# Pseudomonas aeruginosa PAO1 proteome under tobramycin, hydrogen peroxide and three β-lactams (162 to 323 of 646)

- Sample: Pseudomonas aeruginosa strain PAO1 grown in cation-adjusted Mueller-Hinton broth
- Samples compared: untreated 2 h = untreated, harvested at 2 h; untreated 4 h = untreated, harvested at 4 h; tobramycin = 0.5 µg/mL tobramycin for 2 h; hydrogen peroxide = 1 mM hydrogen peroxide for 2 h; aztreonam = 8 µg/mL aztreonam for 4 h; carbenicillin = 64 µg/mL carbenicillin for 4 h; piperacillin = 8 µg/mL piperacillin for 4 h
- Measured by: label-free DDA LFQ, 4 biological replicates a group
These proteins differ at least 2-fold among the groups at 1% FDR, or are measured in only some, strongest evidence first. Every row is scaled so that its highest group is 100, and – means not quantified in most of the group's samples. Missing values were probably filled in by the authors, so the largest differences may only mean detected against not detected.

Symbol	Name	untreated 2 h	untreated 4 h	tobramycin	hydrogen peroxide	aztreonam	carbenicillin	piperacillin
vgrG1a	Type VI secretion system spike protein VgrG1a	9	42	8	22	39	100	54
PA4874	Phosphate starvation-inducible protein	25	32	74	100	12	14	11
sdhC	Succinate dehydrogenase cytochrome b556 subunit	100	71	30	23	58	65	71
PA3187	Probable ATP-binding component of ABC transporter	6	100	22	26	93	88	75
PA2504	Immunity protein Imm33 domain-containing protein	5	18	100	68	16	10	13
ppkA	non-specific serine/threonine protein kinase	29	42	8	57	58	100	78
liuD	Biotin carboxylase	12	100	97	97	76	82	72
PA1466	Glutathione S-transferase	5	11	10	100	12	12	11
potA	Spermidine/putrescine import ATP-binding protein PotA	100	10	48	73	38	39	23
PA5136	Exo-alpha-sialidase	7	61	8	22	56	100	70
PA4132	HTH gntR-type domain-containing protein	9	58	74	100	9	18	12
PA0449	HotDog ACOT-type domain-containing protein	26	35	48	100	46	42	44
PA1068	Probable heat shock protein (Hsp90 family)	31	60	22	24	68	100	79
PA3670	Uncharacterized protein	6	45	6	11	100	61	80
PA3041	Transmembrane protein	13	37	67	100	16	24	12
liuA	Isovaleryl-CoA dehydrogenase, mitochondrial	24	100	82	92	69	69	62
wbpK	Probable NAD-dependent epimerase/dehydratase WbpK	84	100	17	73	88	99	93
PA0537	LemA family protein	60	94	25	57	84	100	93
PA5441	Outer membrane assembly lipoprotein YfiO	39	71	23	30	66	100	73
liuB	Methylcrotonyl-CoA carboxylase, beta-subunit	23	100	97	98	76	80	77
arcC	Carbamate kinase	20	100	46	47	77	73	85
PA0461	Phospholipid/glycerol acyltransferase domain-containing protein	16	49	43	44	100	89	91
trxB2	Thioredoxin reductase	9	16	10	100	9	12	10
PA0907	Uncharacterized protein	14	27	7	100	7	17	8
UPI000188FF2B		82	9	100	43	18	18	10
clpV1	AAA+ ATPase ClpV1	9	44	23	33	56	100	72
PA1339	Amino acid ABC transporter ATP binding protein	33	70	37	41	93	92	100
PA3313	Solute-binding protein family 3/N-terminal domain-containing protein	100	10	57	92	67	49	93
gap	Glyceraldehyde-3-phosphate dehydrogenase	19	44	54	36	100	93	100
PA5508	Probable glutamine synthetase	88	21	9	28	100	79	64
PA4058	Lipoprotein	62	78	34	36	95	100	92
fdhE	Protein FdhE homolog	38	100	23	24	77	57	68
PA1601	Probable aldehyde dehydrogenase	100	8	22	21	6	6	9
PA5494	DUF2782 domain-containing protein	62	26	92	100	38	32	39
PA2265	Gluconate dehydrogenase	72	23	7	19	100	71	91
imm2	Pyocin-S2 immunity protein	64	76	64	100	40	21	40
spuD	Putrescine-binding periplasmic protein SpuD	82	17	67	100	44	29	46
pchE	Pyochelin synthetase PchE	22	27	57	100	19	22	18
PA3787	M23 family metallopeptidase	76	10	51	44	84	81	100
PA0399	Cysteine synthase B	30	63	84	100	36	40	36
recN	DNA repair protein RecN	7	14	6	100	39	36	28
PA4495	DUF541 domain-containing protein	33	34	94	100	34	38	39
PA4222	Probable ATP-binding component of ABC transporter	20	20	61	100	11	18	11
phhA	Phenylalanine-4-hydroxylase	25	100	29	27	65	48	71
PA5528	Tim44-like domain-containing protein	79	100	29	44	89	86	83
nirJ	Pre-heme d1 synthase	5	100	5	5	10	17	14
PA0126	Lipoprotein	27	78	13	22	59	100	64
opdO	Pyroglutatmate porin OpdO	16	57	66	100	16	24	17
glpD	Glycerol-3-phosphate dehydrogenase	63	17	75	100	9	14	12
PA0588	PrkA AAA domain-containing protein	25	28	100	94	53	52	53
PA4333	Fumarate hydratase class I	88	95	56	34	97	98	100
hcp1	Protein hcp1	17	56	24	37	57	100	75
PA3602	Glutamate synthase domain-containing protein	42	52	22	26	100	100	94
ansB	Glutaminase-asparaginase	31	90	69	75	95	100	94
PA3967	Globin domain-containing protein	100	33	59	58	28	19	30
bfrB	Bacterioferritin BfrB	47	38	100	40	37	35	37
pdxY	Pyridoxal kinase PdxY	27	79	17	24	75	99	100
PA2331	Carboxymuconolactone decarboxylase-like domain-containing protein	26	41	68	100	12	14	19
PA2462	Filamentous haemagglutinin FhaB/tRNA nuclease CdiA-like TPS domain-containing protein	54	35	44	6	61	100	82
cpo	Chloroperoxidase	3	3	14	100	4	4	6
PA3865	Probable amino acid binding protein	100	3	48	73	57	52	61
fha1	Fha1	28	55	12	43	65	100	55
ahcY	Adenosylhomocysteinase	90	51	100	91	50	50	48
PA3613	Xylulose 5-phosphate/Fructose 6-phosphate phosphoketolase N-terminal domain-containing protein	24	87	63	63	94	95	100
tssA1	Type VI secretion system component TssA1	14	43	19	26	43	100	69
PA3021	Lysozyme inhibitor LprI-like N-terminal domain-containing protein	44	11	45	100	52	38	65
PA0962	Probable dna-binding stress protein	27	67	70	100	77	77	81
ccoP2	Cbb3-type cytochrome c oxidase subunit	23	98	90	100	65	78	69
cioA	Cyanide insensitive terminal oxidase	11	48	70	100	17	31	16
PA0922	Uncharacterized protein	17	15	21	100	12	10	11
aroQ1	3-dehydroquinate dehydratase 1	77	86	53	24	86	100	98
PA5504	D-methionine ABC transporter membrane protein	100	31	8	8	50	57	19
PA3267	Phospholipid/glycerol acyltransferase domain-containing protein	10	44	26	52	73	100	74
PA1941	Cytochrome c domain-containing protein	18	31	31	10	64	100	67
bkdA2	2-oxoisovalerate dehydrogenase subunit beta	28	100	65	79	90	88	86
dsbA	Thiol:disulfide interchange protein DsbA	100	11	51	54	54	28	48
rtcB		25	36	8	100	49	54	40
arcB	Ornithine carbamoyltransferase, catabolic	24	100	60	51	71	74	80
mexG	DoxX family protein	31	29	100	86	13	23	13
PA2553	Probable acyl-CoA thiolase	28	100	96	93	80	82	79
narX	Sensor protein	40	62	32	9	93	100	92
msrB	Peptide methionine sulfoxide reductase MsrB	61	78	68	100	43	16	74
trxA	Thioredoxin	87	80	88	100	48	33	52
PA4506	ABC-type dipeptide transporter	12	98	14	36	95	72	100
mexH	Probable Resistance-Nodulation-Cell Division (RND) efflux membrane fusion protein	30	13	65	100	12	9	11
pntAA	NAD(P) transhydrogenase subunit alpha part 1	8	56	42	100	20	20	19
PA0171	ATP-binding protein	53	38	30	12	98	100	75
PA4616	Probable c4-dicarboxylate-binding protein	100	16	12	69	10	17	14
PA0071	Sulfatase-modifying factor enzyme-like domain-containing protein	37	60	15	7	87	100	73
csrA	Translational regulator CsrA	18	15	92	100	8	9	7
hitA	Ferric iron-binding periplasmic protein HitA	100	16	31	60	22	22	25
gcdH	glutaryl-CoA dehydrogenase (ETF)	52	30	100	92	75	71	76
dctA2	C4-dicarboxylate transport protein 2	47	32	47	100	27	30	25
PA2554	Probable short-chain dehydrogenase	28	100	82	81	81	78	81
PA5330	DUF4124 domain-containing protein	100	18	66	87	57	38	58
fahA	fumarylacetoacetase	32	90	72	82	100	91	98
PA2659	PepSY domain-containing protein	100	10	49	55	49	21	47
PA1033	Probable glutathione S-transferase	13	12	94	100	18	63	64
PA5530	Probable MFS dicarboxylate transporter	74	9	60	100	14	34	31
PA2044	Cysteine protease	97	18	44	100	20	23	7
PA0277	Peptidase M48 domain-containing protein	34	58	12	24	41	100	46
PA1171	Probable transglycolase	100	17	77	98	72	52	83
PA3691	DUF4398 domain-containing protein	14	30	32	91	100	98	90
PA1640	PNPLA domain-containing protein	48	74	21	9	87	93	100
PA3273	Transcriptional regulator	50	30	100	21	32	19	10
tssB1	Type VI secretion system sheath protein TssB1	20	63	21	27	69	100	75
slyD	Peptidyl-prolyl cis-trans isomerase	93	100	31	30	86	83	84
PA0459	Probable ClpA/B protease ATP binding subunit	28	37	100	98	61	60	57
pqsE	2-aminobenzoylacetyl-CoA thioesterase	22	12	100	56	25	21	16
PA0902	Low specificity L-threonine aldolase	61	100	27	43	89	96	91
icmP	Insulin-cleaving metalloproteinase outer membrane protein	33	44	67	100	33	36	34
PA2330	Acyl-CoA dehydrogenase/oxidase N-terminal domain-containing protein	16	10	31	100	8	8	11
phaF	Polyhydroxyalkanoate synthesis protein PhaF	26	71	83	100	80	83	77
PA4336	DJ-1/PfpI domain-containing protein	32	69	61	55	98	91	100
edd	Phosphogluconate dehydratase	39	52	54	43	98	100	96
PA1673	Bacteriohemerythrin	25	100	35	31	74	48	73
PA1344	Probable short-chain dehydrogenase	19	46	79	100	48	61	55
PA1342	L-glutamate/L-aspartate-binding protein	66	21	62	82	98	52	100
PA2528	Probable Resistance-Nodulation-Cell Division (RND) efflux membrane fusion protein	26	65	12	72	83	100	77
PA3455	Polyphosphate:AMP phosphotransferase	31	91	94	100	91	92	99
glyA2	Serine hydroxymethyltransferase 2	18	42	60	100	25	37	35
PA5148	Probable Fe(2+)-trafficking protein	100	69	85	98	50	29	51
maiA	Maleylacetoacetate isomerase	35	100	46	65	95	85	96
aguB	N-carbamoylputrescine amidohydrolase	100	65	26	23	80	83	89
PA0745	Probable enoyl-CoA hydratase/isomerase	31	100	100	74	99	89	93
mmsB	3-hydroxyisobutyrate dehydrogenase	14	46	69	100	30	25	26
PA2116	Putative hydro-lyase PA2116	29	65	100	81	33	39	37
trhO	tRNA uridine(34) hydroxylase	83	43	100	73	36	35	30
bkdB	Lipoamide acyltransferase component of branched-chain alpha-keto acid dehydrogenase complex	31	99	95	94	100	98	97
PA3309	UspA domain-containing protein	27	97	69	75	89	92	100
dapB	4-hydroxy-tetrahydrodipicolinate reductase	43	42	100	46	44	45	45
PA2868	Terminase	9	16	27	100	10	11	21
PA2815	Acyl-coenzyme A dehydrogenase	28	42	80	100	60	64	58
rlpA	Endolytic peptidoglycan transglycosylase RlpA	100	67	21	34	59	61	51
PA2119	Alcohol dehydrogenase (Zn-dependent)	20	100	49	48	71	81	83
PA3413	YebG family protein	28	30	30	100	21	27	22
PA3690	P-type Zn(2+) transporter	21	31	40	100	48	46	46
azu	Azurin	55	20	91	100	69	39	56
PA4290	Probable chemotaxis transducer	9	63	7	13	36	100	55
katA	Catalase A	25	89	57	100	68	73	75
PA5217	Probable binding protein component of ABC iron transporter PA5217	59	10	72	100	34	26	42
PA2204	Probable binding protein component of ABC transporter	40	24	67	100	41	19	34
grpE	Protein GrpE	37	40	100	39	37	37	35
PA3213	Mce/MlaD domain-containing protein	22	46	32	51	85	100	98
fliM	Flagellar motor switch protein FliM	42	41	100	63	28	33	22
rpsN	Small ribosomal subunit protein uS14	58	20	100	33	33	39	37
PA5312	Probable aldehyde dehydrogenase	44	53	73	67	100	94	92
PA3127	Bleomycin resistance protein	20	77	73	70	89	100	98
atpE	ATP synthase subunit c	100	92	17	16	79	86	81
fliC	B-type flagellin	56	100	64	92	45	36	41
PA4792	GP-PDE domain-containing protein	14	8	39	100	11	25	10
pckA	Phosphoenolpyruvate carboxykinase (ATP)	100	79	50	48	82	79	85
osmC	Osmotically inducible protein OsmC	10	27	53	100	69	38	71
amiB	N-acetylmuramoyl-L-alanine amidase AmiC	100	32	13	17	44	56	65
opdH	Cis-aconitate porin OpdH	69	94	22	15	92	100	88
aruG	Arginine N-succinyltransferase subunit beta	55	73	54	49	97	89	100
PA2813	Glutathione S-transferase GstB	19	74	67	51	100	86	86
bdhA	3-hydroxybutyrate dehydrogenase	15	49	100	77	20	29	21
arcA	Arginine deiminase	31	100	55	44	69	71	77
PA1755	Glutaredoxin	40	38	79	100	25	10	32
PA4451	BolA family transcriptional regulator	72	13	100	62	36	13	29
dnaK	Chaperone protein DnaK	36	38	100	48	36	38	37